# Lipid levels in mouse pancreatic cancer cells across culture media with and without serum lipids

Mouse KrasG12D; Trp53-null pancreatic ductal adenocarcinoma cells were cultured for 24 h in one of three media, each with either normal or chemically delipidated serum. The media were standard RPMI-1640, TIFM (a medium that matches the nutrient levels of pancreatic tumour interstitial fluid and is low in arginine), or TIFM with arginine restored to the RPMI level. The design asks whether arginine limitation, which the study links to reduced SREBP1-driven fatty acid synthesis, impairs the cells' ability to keep their lipidome stable when outside lipids are withdrawn. Lipids were measured by reversed-phase LC-MS in positive ion mode.

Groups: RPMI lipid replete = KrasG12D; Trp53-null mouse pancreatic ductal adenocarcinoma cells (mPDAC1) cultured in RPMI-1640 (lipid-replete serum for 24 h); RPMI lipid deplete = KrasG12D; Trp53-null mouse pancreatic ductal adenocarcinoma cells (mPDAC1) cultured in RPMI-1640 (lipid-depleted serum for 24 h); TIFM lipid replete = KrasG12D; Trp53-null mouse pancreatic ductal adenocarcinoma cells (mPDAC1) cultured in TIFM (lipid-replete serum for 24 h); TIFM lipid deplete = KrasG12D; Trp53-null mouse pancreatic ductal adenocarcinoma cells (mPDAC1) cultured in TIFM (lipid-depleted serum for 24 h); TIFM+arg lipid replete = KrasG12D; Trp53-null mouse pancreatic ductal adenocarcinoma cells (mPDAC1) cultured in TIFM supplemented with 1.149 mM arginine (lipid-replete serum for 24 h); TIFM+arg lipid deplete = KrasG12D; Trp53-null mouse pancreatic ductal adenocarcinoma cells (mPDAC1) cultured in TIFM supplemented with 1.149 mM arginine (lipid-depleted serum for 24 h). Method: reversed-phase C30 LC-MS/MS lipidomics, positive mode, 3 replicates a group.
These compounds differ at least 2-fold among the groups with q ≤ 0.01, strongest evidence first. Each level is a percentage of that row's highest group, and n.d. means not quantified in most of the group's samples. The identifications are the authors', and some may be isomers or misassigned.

metabolite	RPMI lipid replete	RPMI lipid deplete	TIFM lipid replete	TIFM lipid deplete	TIFM+arg lipid replete	TIFM+arg lipid deplete
TG 18:0_22:4_22:5	1	<1	100	1	49	3
TG 16:1_22:5_24:6	3	<1	100	<1	41	<1
TG 18:1_20:3_22:5	2	<1	100	<1	53	2
TG 17:1_18:1_24:1	4	<1	100	9	19	4
TG 16:1_22:4_22:5	4	<1	100	1	64	2
PE P-15:0_20:4	<1	<1	100	57	41	14
TG 18:1_20:1_22:5	4	<1	100	2	40	3
DG O-18:1_22:6	100	37	<1	<1	<1	<1
TG 18:1_20:4_24:1	3	<1	100	4	20	5
CE 24:4	21	<1	100	15	55	11
TG 18:1_18:3_22:1	5	<1	100	4	42	4
CE 17:1	42	<1	100	27	80	14
TG 18:1_18:4_20:4	13	<1	100	2	77	3
BMP 22:6_22:6	1	<1	100	40	50	17
TG 16:2_22:3_22:5	5	<1	100	2	57	3
SM 44:1;O2	<1	<1	59	100	18	14
TG O-20:1_16:1_22:5	100	17	7	<1	11	3
TG O-20:1_16:1_18:1	100	47	8	<1	16	3
TG 18:2_22:6_24:1	26	<1	100	19	53	12
TG 18:2_20:3_20:4	5	<1	100	1	78	3
TG 18:1_18:3_22:5	8	<1	100	2	82	3
DG O-18:0_22:6	100	37	<1	<1	1	<1
TG 17:1_18:1_22:3	7	<1	100	2	45	4
DG O-18:0_22:5	100	34	<1	<1	2	1
Hex2Cer 18:1;O2/16:0	<1	1	64	100	52	54
HexCer 44:1;O2	1	3	67	100	23	29
TG 18:0_18:1_20:4	7	1	100	3	59	4
TG 18:1_18:2_22:5	6	1	100	2	48	2
TG 16:0_18:1_25:1	4	<1	100	20	19	6
PE P-16:0_16:1	<1	3	40	100	24	21
TG 22:5_40:2	3	<1	100	4	30	3
TG 18:0_22:4_22:6	13	<1	100	3	75	5
TG 16:0_20:3_22:1	8	1	100	6	42	7
PE P-16:0/20:3	<1	1	75	100	36	13
TG 18:1_20:0_22:6	4	<1	100	3	26	3
SM 39:1;O3	<1	3	71	100	56	36
TG 18:0_20:4_20:5	13	<1	100	2	88	4
TG 12:0_18:1_26:4	9	2	100	3	60	5
TG 22:6_34:4	14	<1	100	<1	74	2
TG O-18:1_18:1_22:6	100	19	5	<1	15	4
TG 18:1_20:0_22:4	3	<1	100	5	38	5
PE 38:2	1	3	71	100	36	27
TG 14:1_20:4_21:1	17	1	100	3	73	5
TG O-16:0_18:1_22:4	100	26	8	2	25	6
TG O-18:0_16:1_18:1	100	41	12	2	22	4
PE 38:1	1	2	56	100	21	25
PE P-16:0_18:2	<1	<1	61	100	36	15
TG 18:1_18:2_22:1	5	2	100	9	30	7
TG 18:1_18:3_20:4	15	2	100	3	85	5
TG 12:1_22:5_23:0	11	<1	100	2	64	5
TG 14:1_20:4_22:1	14	2	100	3	64	5
TG 16:1_18:1_26:1	4	1	100	15	18	6
PI 18:0_20:4	<1	<1	100	52	23	36
TG 7:0_20:3_29:1	12	2	100	6	57	7
TG 18:1_19:0_20:4	10	<1	100	3	56	7
TG 14:1_20:0_20:3	11	2	100	5	70	6
TG O-12:0_22:1_22:6	100	18	12	2	20	3
PE P-17:0_18:1	<1	3	76	100	61	29
PE P-17:1/20:4	1	2	100	61	86	23
DG O-16:0_22:5	100	44	2	3	2	1
PE 20:0_20:4	2	3	67	100	24	23
TG O-13:0_19:1_22:5	100	25	25	2	35	6
TG 18:1_18:3_20:1	15	2	100	6	68	8
PC 42:5	4	3	100	60	71	24
TG 14:1_18:1_22:6	24	3	100	3	70	4
TG 18:0_18:0_22:5	8	2	100	3	58	7
TG 14:0_18:1_24:3	11	3	100	7	48	7
PC O-35:1	65	100	2	2	6	4
PC 31:3	2	6	32	100	28	31
TG O-16:0_22:5_22:6	100	11	21	<1	32	2
TG 17:0_18:1_20:3	12	2	100	3	48	5
TG 18:0_20:0_20:4	2	<1	100	22	40	19
TG 18:0_18:0_20:4	10	2	100	21	66	22
TG O-22:1_12:1_16:0	100	60	18	3	25	6
PE P-17:0_22:5	3	1	100	61	91	19
CE 16:0	100	<1	80	71	85	51
PE P-20:0_20:4	1	3	100	62	41	17
PE P-18:0_16:1	1	5	69	100	54	30
PA O-18:2_18:1	1	5	69	100	54	29
TG O-43:7_15:0	100	20	8	2	18	4
TG 16:0_18:0_22:6	17	3	100	5	50	5
TG 20:0_20:1_20:3	7	1	100	19	24	9
TG 16:0_18:2_20:4	16	3	100	4	69	5
PE 36:3	2	3	89	100	53	25
TG 16:0_18:0_20:4	18	3	100	5	63	8
HexCer 20:1;O2/24:1	3	8	73	100	34	33
TG 16:0_17:0_20:4	18	3	100	7	82	9
PC 33:3	2	3	85	100	57	25
PE 32:1	2	6	30	100	18	17
TG O-16:0_18:1_20:1	100	76	20	3	25	7
TG O-18:0_14:0_22:5	100	23	17	3	33	6
PE 18:2_20:4	3	7	62	100	44	29
TG O-16:0_22:4_22:5	100	24	19	3	51	10
TG 18:1_19:0_20:3	14	1	100	4	58	9
TG 15:0_19:1_21:1	14	3	100	11	42	10
TG 18:0_18:1_18:3	15	3	100	13	80	14
PE 20:5_16:0	3	5	66	100	24	20
PC 38:3	3	7	100	58	50	22
TG 16:3_18:0_20:0	17	4	100	9	64	10
PC 29:2	2	11	11	100	10	28
TG O-16:0_18:1_22:1	100	71	23	2	24	6
TG 18:1_20:1_22:4	4	1	100	5	41	5
PE 34:2	2	9	35	100	28	27
PC 44:8	9	1	48	38	100	21
SM 37:1;O2	3	1	100	46	79	17
PC 35:6	3	9	62	100	32	25
PE 32:2	2	11	11	100	10	29
TG O-14:0_18:0_22:4	100	26	16	3	35	8
TG 19:1_35:4	25	4	100	8	93	10
SM 34:1;O2	2	4	91	100	65	30
TG 18:1_20:0_20:2	7	4	100	16	25	9
PE 20:4_16:0	3	7	77	100	39	22
TG 16:0_20:1_22:5	16	3	100	7	38	6
PE 42:5	3	6	79	100	39	34
TG O-18:0_18:1_22:4	100	53	3	<1	13	8
PE O-36:5	2	8	72	100	64	49
TG 15:0_20:1_22:1	8	<1	100	14	27	6
PE P-18:1_16:1	2	6	63	100	42	25
PC O-38:2	37	100	7	10	5	4
PE 34:1	3	5	67	100	43	24
TG 17:1_18:1_20:1	16	3	100	7	46	7
TG 18:0_18:0_24:2	3	1	100	25	14	8
TG P-14:2_18:1_22:0	100	22	26	3	45	8
PE P-18:0/18:1	2	10	63	100	52	35
PE O-18:1_20:3	3	6	66	100	48	25
TG 15:0_18:1_20:4	18	2	100	5	81	4
TG O-32:1_22:6	100	24	23	3	29	6
PE 36:2	4	8	92	100	65	31
TG O-16:1_22:3_22:4	100	20	17	1	41	10
TG 13:1_16:0_24:2	21	3	100	5	52	6
TG O-10:0_16:0_24:1	100	45	22	5	32	8
TG O-18:0_16:0_22:4	100	38	14	3	38	16
PC O-37:4	100	58	6	3	11	7
PC O-40:6	100	48	16	4	16	6
TG O-29:4_7:0_16:1	100	35	52	5	55	10
TG 18:0_18:1_19:0	11	3	100	16	31	10
TG 18:0_18:0_20:3	13	5	100	12	40	10
PC O-36:2	47	100	10	9	10	5
SM 34:0;O2	3	8	86	100	62	33
LPE 18:0	3	4	36	100	21	19
TG 52:7	34	2	100	2	78	3
TG 13:1_18:1_23:2	19	8	100	6	59	8
PC 40:7	14	6	100	27	68	14
PC P-18:4/16:0	8	3	100	29	64	14
TG O-18:0_18:0_22:5	100	27	27	4	38	9
TG 16:1_20:0_20:0	8	5	100	36	22	15
PE 33:1	3	5	62	100	35	25
PC O-36:1	32	100	9	10	9	6
PE P-16:1/22:5	2	1	93	65	100	31
TG O-16:0_22:5_22:5	100	17	38	4	76	8
PE P-16:1/22:6	3	4	100	54	75	23
TG 16:0_16:1_21:0	19	5	100	14	52	13
TG 17:0_18:1_18:1	26	3	100	10	62	11
TG O-18:0_14:1_16:1	100	57	46	5	46	9
PC O-40:5	100	62	13	5	15	6
TG 12:0_22:4_24:0	13	5	100	9	59	15
PE P-18:2/20:4	2	2	100	60	84	23
SM 52:3;O3	31	3	100	31	77	14
SM 38:0;O2	8	3	100	52	97	26
PE 35:2	4	6	79	100	53	28
PC O-14:1_22:6	5	2	100	41	95	15
TG 18:0_18:1_18:2	21	6	100	8	61	10
SM 38:2;O2	3	1	100	64	87	30
CAR 14:0	6	3	40	22	100	23
PC O-40:7	100	46	25	7	25	7
PC O-34:0	57	100	12	6	23	14
SM 39:1;O2	9	4	100	51	94	28
HexCer 18:1;O2/22:1	7	26	79	60	100	45
PC 42:1	7	7	72	100	17	20
PC O-38:1	37	100	17	13	15	6
PE P-18:0_23:1	49	100	8	8	6	3
TG O-14:0_18:1_20:0	100	65	25	6	36	12
HexCer 18:1;O2/24:0	7	12	68	100	37	41
TG O-20:0_16:2_18:1	100	55	7	2	18	11
PE P-18:0_20:3	3	7	66	100	48	25
TG 18:1_18:1_18:1	22	11	100	7	54	8
TG 16:1_18:0_18:3	29	6	90	13	100	14
LPE 19:1	5	7	66	100	56	50
PC 42:6	10	3	100	45	48	16
TG 18:1_18:1_20:5	17	3	100	10	65	12
SM 42:3;O2	5	4	100	60	69	20
TG 16:0_17:0_18:1	38	5	100	16	77	14
PC 33:4	7	12	55	100	58	48
PE P-18:1/18:1	4	15	98	100	84	41
TG 18:2_20:2_20:3	18	4	100	7	57	8
PC 28:1	19	100	12	61	5	19
Cer 18:1;O2/15:0	30	7	100	32	67	15
TG 14:0_16:1_22:6	17	4	100	9	47	5
SM 38:1;O2	4	5	72	57	100	35
PC 42:8	26	6	100	39	69	17
TG 17:1_18:1_18:1	26	8	100	7	67	8
SM 36:1;O2	7	4	100	52	84	24
PC O-34:5	7	4	100	29	65	15
SM 52:2;O3	34	5	100	27	76	13
TG O-32:0_22:6	100	21	29	7	39	9
Cer 18:1;O2/17:0	22	7	100	34	72	17
PE 36:1	5	11	85	100	61	34
PE 42:7	3	3	74	100	59	32
PC 44:1	7	9	27	100	7	16
SM 41:2;O2	8	5	100	62	90	30
PE P-16:0_22:4	5	8	95	80	100	41
PC 44:6	9	1	89	100	69	39
PE 36:6	4	5	93	100	59	38
PC O-34:1	70	100	13	8	17	7
TG O-16:0_16:0_20:4	100	38	31	6	69	16
PE 40:4	5	8	84	100	37	32
PC O-16:1/18:0	70	100	13	8	17	7
PC O-31:0	50	100	4	7	7	11
SM 35:2;O2	7	3	100	60	81	24
PE P-18:3/20:4	6	5	100	46	82	24
PE P-20:1_22:5	4	4	70	70	100	42
TG 14:0_16:0_22:5	28	7	100	7	73	7
PC P-13:1_22:6	6	6	100	44	85	24
PC 35:4	28	9	100	29	96	28
SM 18:1;O2/24:3	6	6	90	100	68	37
SM 44:2;O2	3	2	76	100	41	22
LPE 20:3	3	4	45	100	32	70
TG 18:0_18:1_20:1	10	8	100	21	34	14
SM 33:1;O2	5	10	94	100	49	33
HexCer 18:1;O2/22:0	9	28	96	100	83	66
PC 44:2	10	10	51	100	12	20
TG O-18:1_16:0_16:3	100	35	57	6	81	12
PE 39:7	7	5	61	36	100	29
PE 42:6	7	10	65	100	52	35
PC O-36:0	38	100	17	8	35	16
PC O-42:4	19	5	100	39	57	19
DG O-12:0_22:0	5	8	80	100	58	33
TG O-38:3_16:0	100	67	19	5	34	17
PC 16:0_22:6	27	9	100	31	63	15
SM 42:0;O2	5	4	80	100	53	34
PE P-16:0/22:6	6	9	100	66	80	23
PE 18:1_20:4	7	14	82	100	65	37
PC O-38:4	100	69	21	9	23	9
PC 39:3	100	32	26	<1	50	27
TG 16:0_17:1_18:1	39	12	100	10	73	11
TG 16:1_17:1_18:1	39	11	100	10	81	11
DG 16:0_18:1	51	100	14	13	10	9
TG O-16:0_16:0_16:1	100	65	37	9	43	13
TG O-16:0_18:0_20:4	100	29	22	7	64	21
HexCer 18:2;O2/22:0	11	20	100	57	88	40
LPE 18:1	5	9	41	100	50	93
PE 20:4_16:1	7	26	37	100	34	45
SM 36:0;O2	5	4	100	54	96	22
TG 16:0_18:1_20:1	25	10	100	17	57	15
PE P-18:0_22:4	7	14	70	63	100	48
DG 18:1_22:6	100	63	80	14	47	10
TG 12:1_18:1_22:0	32	10	100	16	73	16
PC O-18:4/18:2	9	2	89	11	100	20
TG 16:1_16:1_18:3	27	11	100	8	65	8
PC 36:5	9	14	83	100	55	32
TG 16:0_18:1_18:1	35	15	100	12	64	11
HexCer 18:2;O2/24:1	11	15	100	52	81	32
PC O-33:1	24	100	5	9	3	5
PC 40:0	17	12	71	100	23	34
PC 42:2	13	13	90	100	22	21
PE 18:0_20:5	8	12	83	100	40	28
PC 40:8	9	7	100	45	47	14
LPC O-22:6	100	63	9	6	28	18
PE 38:7	7	35	32	100	49	65
PC 40:4	23	7	100	66	88	32
SM 43:1;O2	5	3	90	100	50	23
TG 14:0_18:0_20:3	31	20	100	9	51	12
SM 32:0;O2	6	9	99	100	78	34
PC O-42:5	37	9	100	21	64	9
DG 16:0_22:6	100	42	27	17	20	8
TG 13:0_16:0_22:3	36	8	100	8	71	11
PE P-18:0_22:5	7	13	58	52	100	38
HexCer 18:1;O2/21:0	12	16	92	54	100	43
PC O-38:6	100	43	33	13	32	9
SM 36:3;O2	5	12	89	100	71	67
PE 36:4	6	21	59	100	56	56
PC 20:4_17:0	47	13	100	25	100	26
PC 44:9	29	11	90	59	100	34
HexCer 18:2;O2/16:0	9	52	93	100	65	42
PC 36:3	13	12	100	52	72	25
LPC P-22:6	100	34	14	6	36	16
TG 18:4_19:0_19:0	16	7	100	10	50	15
PC O-36:7	8	5	100	41	86	16
LPE 20:4	6	7	70	83	61	100
PC 18:1_17:2	13	11	80	100	51	39
PC 35:0	19	12	52	33	100	35
PE 38:5	9	28	81	100	90	69
PC 14:0_15:1	7	15	55	100	34	19
PE 40:3	12	22	93	100	60	43
PC 31:1	38	100	13	34	12	25
PC O-38:5	100	39	46	13	39	10
PC O-18:3/18:0	62	100	58	36	40	9
HexCer 42:3;O2	12	13	100	46	64	25
PE 40:7	12	13	68	56	100	32
PE P-18:1_22:4	10	14	64	41	100	33
PC 15:1_22:6	10	15	100	64	88	28
PE 38:8	9	31	38	100	36	51
PC O-32:0	70	100	23	14	29	16
PE 42:1	12	17	70	100	22	17
PC O-37:6	14	12	100	18	72	15
PE O-18:2_20:1	9	47	75	100	68	52
PA O-22:3_18:1	9	47	74	100	67	52
TG P-6:0_12:0_18:1	38	100	23	21	18	15
DG 18:1_18:1	38	100	23	21	18	15
PC O-14:1/16:0	12	24	98	100	52	19
PC 18:2_18:1	20	18	100	64	99	31
LPC P-20:5	100	36	18	10	41	19
Cer 18:1;O2/18:0	34	18	74	28	100	25
SM 18:1;O2/17:0	21	12	87	59	100	44
PC 34:3	21	36	84	100	85	62
PE 32:0	14	31	81	100	90	54
PE 38:6	12	37	44	100	63	68
PC O-38:7	100	42	99	18	59	16
PC 29:0	70	100	20	48	16	29
PC O-36:4	100	49	68	28	49	15
PC 14:0_14:0	25	43	49	100	21	27
PC 40:2	23	28	99	100	44	37
PC 38:0	22	24	91	100	41	44
LPE 20:5	9	11	56	85	39	100
TG O-18:0_14:0_16:0	100	54	54	21	58	25
PE 18:1_20:5	16	27	60	100	52	43
PC O-32:1	69	100	37	31	36	18
PC P-15:2_22:6	15	9	87	31	100	30
PC O-38:3	95	100	22	17	19	12
LPE 22:4	11	12	31	47	64	100
MG P-15:2	9	100	3	60	68	82
PC O-40:4	100	78	43	23	53	22
PC 37:8	16	16	75	100	85	55
PC O-36:3	82	100	46	37	35	21
Coenzyme Q9	74	100	40	35	36	23
PC 41:6	100	69	40	17	59	30
PE P-18:0_22:6	17	24	100	62	90	29
PC 33:0	87	100	21	30	54	50
LPE 22:5	13	11	30	49	56	100
DG 18:0_20:3	53	100	44	34	16	31
DG 18:0_18:1	62	100	32	28	25	23
PC 39:6	100	34	35	20	49	24
PC 20:4_18:0	17	21	74	51	100	35
PE-Cer 18:1;O2/19:0	20	31	85	100	85	62
PC 38:6	52	22	59	41	100	26
SM 22:1;O3	13	24	61	100	69	45
PC 37:2	53	100	21	23	34	30
PE O-36:1	18	100	80	87	73	72
TG O-16:0_16:0_18:3	100	14	50	13	75	14
SM 18:1;O2/16:0	22	29	78	100	77	64
SM 18:1;O2/23:0	30	22	74	74	100	33
SM 18:1;O2/18:3	23	29	79	100	78	64
PC O-34:2	71	100	39	36	29	23
PC 33:1	48	100	23	49	26	34
SM 18:2;O2/18:0	34	20	63	35	100	49
PC O-36:5	100	53	89	33	96	34
PC O-32:2	70	100	99	71	54	31
TG 16:0_18:0_18:3	39	13	100	17	72	25
PC 38:1	33	32	96	100	63	39
LPC P-18:1	100	39	63	25	92	26
PC 32:4	91	100	30	26	64	16
PC O-13:0/22:1	81	100	83	72	73	21
TG O-10:0_8:0_20:4	31	22	100	48	43	38
LPC 22:6	100	43	38	15	58	29
DG 18:0_20:4	33	21	100	50	41	39
PC O-31:1	60	100	64	71	52	24
DG 17:0_20:4	39	23	100	37	46	34
PC 40:9	100	37	75	46	93	28
LPC 29:0	28	50	90	100	55	33
LPE 22:6	22	18	51	59	73	100
LPC O-18:2	100	30	67	30	70	25
LPC P-16:1	100	63	51	29	70	35
LPC O-16:2	100	70	57	30	70	39
MG O-24:6	19	100	23	39	26	42
LPC P-16:2	83	100	33	33	41	34
SM 41:3;O2	21	27	72	100	93	77
TG O-4:0_16:0_18:4	93	100	68	56	67	36
PC 36:7	100	33	75	29	29	18
LPC P-20:4	100	52	72	33	80	36
DG 18:0_22:5	100	47	79	57	49	40
PC 20:4_21:0	100	70	61	35	75	41
PC 39:4	100	82	67	37	75	57
DG 20:1_20:4	39	35	94	100	35	60
LPC P-18:2	100	74	63	38	75	41
PC O-18:4/22:1	88	100	88	41	95	26
PC 37:4	100	46	72	45	92	54
PC O-18:3/16:0	86	100	51	26	33	25
PC 19:0_18:1	91	100	34	62	84	84
LPC 17:1	81	100	82	83	66	43
PC O-41:11	37	100	73	68	97	69

Many triglycerides carrying polyunsaturated chains such as 22:4 and 22:5 are highest in TIFM with lipid-replete serum and lower in arginine-supplemented TIFM. The same triglycerides fall to very low levels in every lipid-deplete condition, as expected for acyl chains that cells mostly take up from serum. Ether-linked diglycerides, such as DG O-18:0_22:6, show the opposite pattern: they peak in RPMI with lipid-replete serum and are nearly undetected in either TIFM medium. Several ether-linked triglycerides also peak in RPMI with lipid-replete serum.